Protein levels across seven regions of the adult mouse brain [1-433 of 2167]

Seven brain regions were dissected from adult mice and profiled by label-free DIA mass spectrometry: frontal cortex, hippocampus, striatum, septum, tectum, olfactory bulb and cerebellum. All mice were homozygous for a floxed Atxn2l allele and received tamoxifen at 2–3 months of age. Half also carried a CamK2a-driven CreERT2 transgene, which deletes Atxn2l in a subset of forebrain excitatory neurons. Tissue was collected at about 9 months, and both genotypes are pooled for each region.

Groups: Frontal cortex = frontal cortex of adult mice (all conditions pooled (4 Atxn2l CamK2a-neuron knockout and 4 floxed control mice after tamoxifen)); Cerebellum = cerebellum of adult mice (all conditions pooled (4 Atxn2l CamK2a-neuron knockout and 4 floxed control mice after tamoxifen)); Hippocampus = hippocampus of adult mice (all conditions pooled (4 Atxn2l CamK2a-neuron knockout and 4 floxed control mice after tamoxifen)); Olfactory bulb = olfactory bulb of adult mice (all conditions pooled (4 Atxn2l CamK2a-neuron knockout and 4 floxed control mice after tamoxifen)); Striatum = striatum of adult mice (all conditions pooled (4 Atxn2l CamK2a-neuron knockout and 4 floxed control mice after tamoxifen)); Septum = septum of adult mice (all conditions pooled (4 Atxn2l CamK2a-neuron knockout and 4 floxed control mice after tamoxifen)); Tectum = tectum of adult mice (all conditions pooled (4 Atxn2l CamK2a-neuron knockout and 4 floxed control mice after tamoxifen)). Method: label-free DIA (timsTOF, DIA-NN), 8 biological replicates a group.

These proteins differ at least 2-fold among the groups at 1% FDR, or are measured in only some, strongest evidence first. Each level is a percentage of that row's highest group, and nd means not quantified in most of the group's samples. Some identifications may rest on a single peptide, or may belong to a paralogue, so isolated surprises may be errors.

gene_name	protein	organism	Frontal cortex	Cerebellum	Hippocampus	Olfactory bulb	Striatum	Septum	Tectum
HOMER3			<1	100	6	1	1	4	1
STX1A			100	1	52	43	68	44	37
CAMKV			66	1	100	45	54	57	25
CA8			<1	100	<1	<1	1	<1	1
Fam107b	Protein FAM107B isoform X1	Dipodomys ordii	2	100	4	6	2	4	3
GRID2			3	100	3	2	3	5	4
GRIN2B			77	3	100	52	44	40	25
ITPR1			12	100	8	5	8	6	4
SYNPO			100	3	63	51	27	21	7
GNG4			28	2	21	100	25	28	27
ICMT			6	100	5	4	7	5	6
PDE1A			87	4	100	41	71	65	39
CRYM			31	1	100	36	48	41	18
GDA			100	5	86	83	86	64	47
MTSS1			5	100	5	7	9	10	13
GRM5			77	4	97	55	53	100	45
CHN2			7	100	6	12	10	13	8
RASAL1			83	6	100	34	75	74	39
NGEF			100	5	37	50	61	32	28
SYT2			17	100	10	6	18	6	55
SCGN			2	nd	4	100	7	9	6
SRR			99	6	100	80	71	75	31
LY6H			62	5	81	52	74	100	59
AK5			61	5	100	33	26	45	17
KCTD16			100	5	61	62	60	46	51
LINGO1			100	7	88	57	57	60	37
HPCAL4			83	8	100	79	78	84	33
ILDR2			81	5	91	68	100	73	71
GNAL			46	6	8	100	52	13	11
CACNG3			100	5	48	41	19	17	14
EPS8L2			12	100	4	3	13	11	9
ACTN2			100	4	66	93	65	45	12
PLXND1			100	9	54	56	39	25	13
SYNGAP1			81	9	100	44	39	46	21
CPNE4			58	7	90	100	44	90	33
PHACTR1			100	7	65	60	83	71	35
PTK2B			57	7	100	51	42	77	20
PLCB4			12	100	4	13	30	18	38
TIAM2			55	6	29	100	42	22	17
KCNC3			9	100	9	6	10	11	33
CPNE6			41	6	100	68	33	78	28
CHRM1			83	nd	100	40	21	17	3
SH3GL3			100	7	91	64	97	100	83
ANK1			15	100	12	16	16	12	40
ADCY5			61	6	17	45	100	25	30
ALDH1B1			87	9	100	98	100	87	78
NRP1			19	8	100	46	48	83	46
INPP5A			18	100	10	16	24	18	22
LYN			12	100	15	46	12	14	11
CALB1			18	100	15	8	19	14	12
PTPN5			71	7	28	53	100	65	44
BASP1			71	4	82	72	87	100	62
DCX			22	nd	19	100	16	20	9
AKAP5			100	3	63	58	51	31	8
KHDRBS3			100	13	98	44	38	47	40
CACNG8			39	6	100	36	23	52	18
SYT17			85	8	100	69	58	59	37
RASGEF1A			69	8	100	43	35	51	14
SEPTIN9			85	13	100	65	72	77	56
UNC13C			19	100	9	27	28	14	44
PBX1			26	25	18	100	13	15	15
GRIA4			19	100	15	16	15	13	20
RPS6KA1			15	100	15	15	19	20	25
LRRC7			87	7	100	61	78	59	46
EPHA4			79	9	100	30	40	62	28
ASTN1			100	16	93	73	61	67	53
CDH13			97	10	66	68	88	77	100
RASGRF2			100	7	52	74	71	61	81
SIPA1L1			75	15	72	100	37	49	23
CTNNA3			12	100	18	10	26	31	30
HOMER1			100	15	71	47	48	42	26
PLEKHD1			7	100	nd	8	12	6	15
PDE10A			52	7	9	40	100	10	40
EPB41			19	100	15	18	19	17	22
KCTD4			34	11	100	32	36	85	33
VAMP1			21	63	23	9	29	22	100
FSTL5			6	8	8	100	7	9	9
CAMK2A			90	11	78	56	66	100	37
NECAB1			71	5	71	53	100	77	45
HMGA1			16	100	14	28	22	19	27
ROBO2			78	13	73	100	46	38	37
PRKCD			46	22	10	5	100	54	38
CLIC6			2	10	2	4	8	100	5
TPH2			36	9	45	38	60	57	100
IQGAP2			26	9	100	13	16	34	9
PRKAR2B			100	15	54	81	98	75	61
CDC42EP4			20	100	22	22	24	22	25
RGS14			77	9	100	63	51	84	23
EPN3			16	100	15	5	65	67	55
ARHGAP22			21	9	18	100	24	20	28
PDE2A			86	13	78	68	100	83	56
CPNE9			29	100	11	8	43	15	35
ELFN2			78	10	100	51	50	67	53
TMPO			24	100	18	40	22	26	30
GRM1			16	100	19	17	26	19	26
PRKG1			18	100	21	23	14	21	17
DCLK1			100	23	89	99	54	70	48
GPSM1			22	37	18	100	27	22	31
SHF			23	100	24	15	19	19	15
CADPS2			41	100	33	17	34	26	26
TPD52L1			67	16	54	43	95	100	83
NECAB2			43	12	74	46	70	100	45
CACNA2D2			28	100	19	31	63	70	70
ERC2			97	21	100	60	66	65	53
ITPKA			78	49	100	25	26	53	8
H2AC21			13	100	12	28	16	17	22
LGI3			30	69	17	16	57	33	100
TANC2			100	21	93	78	86	71	75
CELF5			98	10	100	76	41	60	22
NFIX			27	100	37	19	18	30	17
PPM1E			63	17	92	95	59	100	50
ACTN1			100	17	66	56	43	42	24
GFRA2			100	17	46	73	96	68	94
PDE1B			76	11	31	74	100	38	54
TMEM266	Transmembrane protein 266	Anas platyrhynchos	14	100	11	20	10	11	12
TBC1D4			30	100	23	35	38	30	55
GRM3			100	14	60	38	54	40	42
CACNA1E			100	16	94	59	69	66	42
RAB3B			49	10	69	100	42	34	24
SYT6			22	24	15	100	55	30	52
NRGN			100	4	69	35	95	91	60
GNG8			10	7	7	100	27	30	45
PVALB			38	100	27	14	53	23	80
PDE5A			18	100	17	20	nd	14	17
HOPX			15	100	32	15	17	36	15
CACNB3			100	21	87	88	48	49	40
KALRN			80	20	100	61	52	67	34
CBLN1			8	100	8	17	31	15	20
PHF24			100	15	61	47	73	47	51
SHISA7			100	nd	99	43	36	50	14
TNC			18	100	27	13	32	14	28
RGS8			17	100	8	10	14	7	9
CNTN4			77	14	38	100	53	27	46
LIMD2			54	12	77	100	38	52	25
ASS1			64	22	54	63	100	87	93
STK32C			100	10	47	52	66	36	44
CACNB1			91	18	100	61	92	95	63
NPTXR			91	14	100	37	36	47	16
AHI1			20	12	29	28	95	90	100
RAP2B			100	16	94	75	79	83	55
PPP1R1A			100	19	85	97	62	61	44
PLCB3			25	100	30	33	25	31	27
NSMF			53	12	100	33	65	52	32
CALB2			16	100	22	74	47	59	69
TENM2			47	18	100	48	52	56	50
TUBA8			30	100	26	57	10	18	18
PLXNA2			100	20	72	52	43	33	30
RAPGEF2			74	22	100	64	52	68	43
ALDH1A1			29	100	14	27	45	19	48
KCNC1			27	100	22	19	21	17	48
FAM184A	Family with sequence similarity 184 member Ab	Gadus morhua	24	25	20	100	25	24	27
PRKCE			72	27	100	53	64	77	35
GRID2IP			nd	100	nd	8	16	15	14
MYO6			25	45	29	100	32	39	35
OPCML			100	17	99	51	62	71	57
ADGRB2			78	17	100	58	46	37	35
AGAP2			100	21	100	88	61	80	35
CNTN3			100	20	66	99	85	70	74
HHATL			22	100	15	22	19	31	30
GPC4			34	15	100	37	40	57	25
PATJ			nd	100	nd	10	19	10	25
LMNB2			27	100	28	46	31	34	36
MACROH2A2			32	100	27	74	29	31	34
TMEM178B	Transmembrane protein 178B isoform X1	Lepidothrix coronata	100	20	94	68	61	56	50
TIMP2			35	12	44	49	83	100	99
DGKZ			44	100	45	35	28	34	19
PRICKLE2			90	18	100	65	62	60	41
CCDC177	Coiled-coil domain-containing protein 177	Ursus maritimus	100	29	95	64	93	94	70
RPS6KA2			52	16	48	92	100	77	86
ADGRL1			100	27	81	63	74	66	62
DNER			30	100	19	36	24	26	31
KCNH3			67	nd	46	100	19	12	nd
FAM81A			100	21	67	41	35	46	23
ANKS1B			77	20	100	45	45	51	26
NOVA1			29	88	16	31	41	33	100
CAMK4			40	100	28	23	37	24	19
C2CD4C			100	11	65	45	89	56	53
HMGCS2			18	17	16	100	30	37	18
SEPTIN4			39	100	32	26	62	51	75
ARHGAP26			39	100	37	20	35	29	30
NSG2			100	17	94	83	82	78	58
CCN2			34	nd	30	100	14	13	17
FRMPD3			68	11	88	43	58	83	100
GRM7			76	16	100	49	63	83	66
PYGL			79	12	87	86	99	100	71
DGKB			95	16	100	99	81	75	37
WASF1			86	24	100	57	56	73	34
TNFAIP8L3			32	nd	93	35	31	100	13
FHL2			100	11	88	57	25	29	16
H1-5			12	100	8	40	4	9	5
HAPLN4			39	93	32	17	48	31	100
SCG2			26	13	26	49	90	62	100
PLEKHG5			49	7	100	30	23	32	19
HOMER2			54	15	94	69	64	100	54
NUMBL			100	30	100	62	78	83	71
EPHB2			54	100	61	23	50	52	65
IMPDH1			33	16	22	100	32	19	20
EZR			46	22	45	39	32	100	16
CHAT			87	12	54	82	100	51	73
CNKSR2			79	39	100	43	34	49	20
DOC2A			100	20	54	47	71	50	69
PDE8B			100	15	76	52	67	50	48
VGF			96	19	88	73	100	94	83
TMOD1			100	43	53	91	43	29	16
CGGBP1			20	100	20	46	18	26	21
PTPRS			84	24	100	73	56	73	41
GPR37L1			25	100	27	14	29	18	32
PLCB1			100	24	77	65	57	65	40
CADM2			100	21	77	64	61	53	59
PPP1R17			nd	100	nd	nd	nd	nd	5
CASP6			18	23	22	100	20	43	17
RIMS4			30	100	22	23	17	19	23
SHISA6			16	100	85	15	25	60	28
TENM4			95	29	100	96	67	77	58
ERC1			34	100	34	34	29	28	27
CACNA2D1			100	25	89	81	71	66	67
PIANP			75	15	51	100	63	50	63
CRIP2			100	23	60	68	93	69	63
SCN9A			nd	nd	nd	100	9	8	9
NFIA			22	100	22	20	21	24	22
TRPC3			nd	100	nd	9	17	15	11
ATP2B3			51	100	61	30	42	46	61
CADM1			99	26	100	74	82	82	68
FLRT1			38	24	28	100	22	20	22
SLC6A5			nd	87	nd	nd	15	8	100
NEFH			41	89	30	24	79	46	100
CSPG5			100	15	89	71	37	45	35
EML2			23	26	28	100	37	35	47
ABLIM3			33	100	25	49	28	29	23
PLXNA1			79	29	96	50	86	100	80
PDE1C			26	100	21	52	36	31	33
GRM4			40	100	31	37	36	25	48
BEGAIN			80	21	100	53	53	66	39
NCDN			69	27	100	71	86	99	75
NFIB			30	100	43	29	22	34	22
DLGAP2			100	nd	72	62	37	35	19
OSCP1			41	21	46	100	49	49	46
PDS5B			30	100	33	64	36	38	37
PCIF1			27	100	32	53	26	24	28
ALS2			31	100	34	27	26	28	25
MRTFB			100	17	78	72	69	62	36
LRRC73			100	24	77	38	52	40	27
PCDH10			100	21	62	97	79	55	70
IQSEC2			98	46	100	70	36	43	26
FBXL16			100	20	82	59	58	45	28
EPHA5			77	18	79	100	47	61	46
SPARC			16	100	20	27	52	29	78
PLPPR4			61	19	100	53	39	41	17
SNX7			100	19	90	99	86	89	64
PITPNM2			100	28	78	82	59	50	33
PSD			76	23	100	54	33	38	25
VAT1L			43	55	22	39	97	86	100
CARTPT			21	12	10	49	77	43	100
ARHGAP33			100	17	80	98	82	43	30
NWD2			89	23	100	44	43	62	32
PRKCG			57	77	100	35	56	78	28
CYLD			100	29	68	65	99	68	49
RIC8B			22	15	21	100	28	21	26
DAGLA			42	100	47	22	21	25	22
KSR1			37	20	100	55	42	73	35
ITGB5			27	100	31	31	35	51	41
SLC27A2			21	30	24	100	35	27	50
SDK2			92	20	77	53	100	66	81
SHANK3			100	24	62	40	73	47	35
ATP2A3			4	100	11	6	7	nd	10
LGI2			30	100	35	32	48	33	73
SPTB			36	100	45	36	30	24	32
PRRT3			99	17	100	41	93	57	72
DLGAP1			72	54	100	55	33	50	25
GLYR1			34	100	33	51	31	34	39
TIAM1			62	92	63	100	48	52	29
GRIN1			71	25	100	46	42	40	34
DPYSL3			51	26	71	88	82	86	100
PDE4A			30	nd	23	100	30	22	25
OLFM1			100	29	92	65	46	46	29
CLMN			34	100	47	22	56	52	48
SPAG1			28	100	25	15	30	25	68
OCIAD2			79	19	100	95	50	67	33
ZNF22			24	100	23	45	26	33	32
PTPRN			47	18	42	44	98	80	100
PPP1R1B			77	42	14	52	100	27	51
CHD3			53	28	67	100	44	50	39
DPF3			nd	100	18	23	9	19	13
TOP2B			37	100	34	65	32	40	36
CACNA1A			42	100	39	27	30	28	29
BAIAP2			100	33	85	72	60	42	31
SORBS2			100	24	67	51	35	39	30
RP2			20	19	25	100	19	16	18
SMC3			34	100	36	65	36	41	36
PCDHGC5			100	22	75	62	36	39	19
DGKG			30	59	93	29	15	100	14
PLPPR2			59	13	100	31	29	57	17
ARHGAP1			100	35	95	96	97	80	71
MSN			31	100	34	39	39	54	39
CDK5R2			100	21	72	56	37	36	47
KRT8			nd	15	3	3	5	100	5
PDK1			85	33	100	63	68	70	52
SLC12A2			27	70	26	49	56	100	63
IGSF1			12	12	18	23	58	51	100
RAB11FIP2			100	34	99	71	83	83	69
TENM3			49	24	74	100	61	62	55
ARAP1			27	100	33	31	36	46	38
AFAP1L2			22	100	24	37	19	29	23
PCBP3			23	46	20	100	19	18	24
TRPM3			30	100	37	42	41	47	79
SMC1A			37	100	38	66	39	43	38
DLG3			85	32	100	69	61	61	42
PCDH1			85	21	100	62	54	85	29
KCNA4			78	13	78	69	100	78	71
PLPPR3			63	16	55	100	84	70	97
FLRT2			100	20	65	43	43	59	38
SHANK2			100	87	85	58	38	48	28
PLXNC1			79	22	83	59	100	78	70
DLGAP3			100	28	83	51	71	51	45
DOCK10			42	23	68	63	74	100	54
SLC17A6			24	23	18	32	47	30	100
VIM			24	100	32	56	30	66	30
GABRD			35	100	14	17	32	15	22
CSMD1			96	17	100	42	40	32	46
CPE			55	28	91	49	74	100	71
CPLX3			100	12	57	36	46	26	41
CORO1A			96	30	100	52	67	72	47
DUSP10			21	100	16	14	14	nd	21
ZIC2			nd	100	nd	10	15	21	nd
TMEM201	Transmembrane protein 201 isoform X1	Panthera pardus	25	100	26	45	21	25	32
STRN4			89	32	100	84	65	79	48
LRTM2			71	19	47	100	93	37	60
TBR1			100	nd	39	37	19	22	nd
FGF1			19	100	19	30	41	37	59
PSIP1			41	100	33	74	36	42	38
PTPRO			19	nd	17	100	23	20	24
MACROH2A1			30	100	38	74	36	46	42
SLC17A7			72	42	100	46	47	39	21
ROBO1			62	28	100	67	77	83	89
TBC1D24			93	31	100	70	84	74	75
UBASH3B			27	100	32	41	38	27	41
FSCN1			100	28	67	98	92	68	79
RPS6KA5			30	100	31	35	39	35	31
ARHGAP25			61	10	19	17	100	37	56
SYT12			43	100	40	29	45	41	37
CDH11			84	30	100	32	94	77	62
MLIP			100	nd	47	27	13	19	nd
SCN1A			60	69	42	28	46	29	100
FNBP1L			100	27	47	66	93	64	67
CACNA1B			100	21	80	51	67	48	49
PHC2			27	100	28	66	30	33	27
ACE			15	28	16	12	24	100	26
CYFIP2			98	33	100	60	75	65	50
MECP2			40	100	39	73	40	39	53
FLOT1			81	30	83	44	100	78	86
SHANK1			53	100	61	38	24	28	26
Tmem163	Transmembrane protein 163	Mesembrinibis cayennensis	24	100	15	42	24	21	44
IGSF3			28	nd	28	100	26	27	43
MPP3			45	100	33	26	32	26	25
NCK1			41	100	36	40	43	41	43
CACNA2D3			100	25	97	44	78	56	54
CACNG4			60	26	26	52	100	74	73
CDH6			100	18	36	77	69	44	75
FAT1			25	100	20	42	26	31	26
PLXNA4			79	32	100	86	65	73	64
ATP2B4			100	17	56	60	49	54	47
SMPD3			100	21	85	47	86	67	49
SH2D5			93	19	78	64	100	51	65
ARHGAP6			39	18	32	50	92	100	56
MAGI1			67	29	39	100	56	45	68
GAD2			44	28	40	73	79	58	100
OLFM3			53	100	26	20	52	23	53
RPRD1B			30	100	30	48	33	39	38
NT5DC3			43	29	100	31	48	69	41
STX3			33	33	23	100	33	40	36
ESYT1			42	100	33	38	47	34	87
NYAP2			100	26	67	67	54	54	38
LMNB1			38	100	36	73	38	42	44
PREX1			53	100	45	72	36	47	44
KCNA3			63	19	46	54	72	43	100
SYNE1			49	100	42	50	49	49	52
BOK			100	15	55	38	53	49	36
RAPGEFL1			62	25	100	60	33	45	35
PTK2			100	37	81	72	69	59	51
STXBP6			48	19	52	100	52	49	57
KCNJ4			47	nd	30	100	22	11	nd
CASP3			32	43	34	100	25	25	35
TCF4			34	100	72	47	18	28	20
PPP1R3G			100	18	50	36	30	19	25
RAD21			26	100	27	51	32	36	34
RASGRP2			68	23	27	57	100	30	64
CLIC1			27	100	28	66	28	63	25
FEN1			33	100	25	36	25	21	20
SORCS2			72	30	79	100	91	72	82
SPTBN2			84	100	88	47	39	44	31
ITIH3			18	34	18	23	80	65	100
PKP2			20	nd	100	18	33	55	28
CSMD2			100	19	99	68	60	46	50
ALDOC			54	100	53	43	58	46	77
GPC6			39	100	29	23	30	27	25
LRRC75A			78	18	48	100	42	33	41
FLYWCH1			24	100	27	23	33	44	48
ICAM5			100	nd	99	77	34	66	5
HPCAL1			17	100	24	19	27	25	31
NELL2			75	30	100	42	66	74	46
MAG			43	50	46	32	96	81	100
MYO1D			40	52	42	33	95	100	95
GIT2			26	100	31	33	26	30	31
MAP2K1			86	40	92	100	95	95	80
FABP7			17	14	12	100	9	3	13
CIT			59	24	35	40	98	46	100
FRMD5			43	100	42	27	50	41	63
CDKL5			100	32	75	62	62	61	40
PPP1R9A			100	24	60	57	53	44	37
ATP2B2			70	100	39	48	46	34	54
CDK18			63	30	57	68	100	90	97
LRRTM4			100	27	85	62	56	51	41
NTNG1			95	21	85	76	100	62	70
GIT1			99	39	100	72	82	82	64
ZNF385B	Zinc finger protein 385B isoform X9	Pogona vitticeps	34	100	28	92	27	28	29
RGS12			100	28	86	98	37	43	34
PAM			43	16	50	49	76	61	100
BAZ1B			40	100	39	67	39	43	42
CPNE5			100	nd	30	64	88	36	30
NFIC			32	100	29	36	28	25	26
GRIA2			83	34	100	42	34	59	26
SIRT2			37	47	30	23	85	100	97
GRIK5			96	22	100	67	58	37	27
PCSK1N			25	20	35	27	73	59	100
GLTP			31	66	35	31	100	90	85
CDK19			22	100	19	35	18	nd	nd
RBFOX3			40	100	31	30	22	22	27
PBRM1			44	100	41	72	41	48	47
CCDC85A			90	35	91	53	86	83	100
BCL11A			82	27	100	98	36	64	31
RCN1			67	23	42	57	100	58	54
SH3PXD2A			90	31	100	78	68	63	56
NQO1			12	25	14	100	15	24	22

Purkinje-cell proteins such as HOMER3, CA8, GRID2 and ITPR1 are almost confined to the cerebellum, where forebrain neuronal proteins like STX1A, CAMKV and GRIN2B are lowest. Secretagogin peaks in the olfactory bulb, and the olfactory G protein alpha subunit GNAL is highest there, with lower but substantial levels in the striatum. Half of the mice carry a neuronal Atxn2l deletion, but it lowered ATXN2L only modestly in cortex, so the regional pattern mainly reflects normal brain anatomy.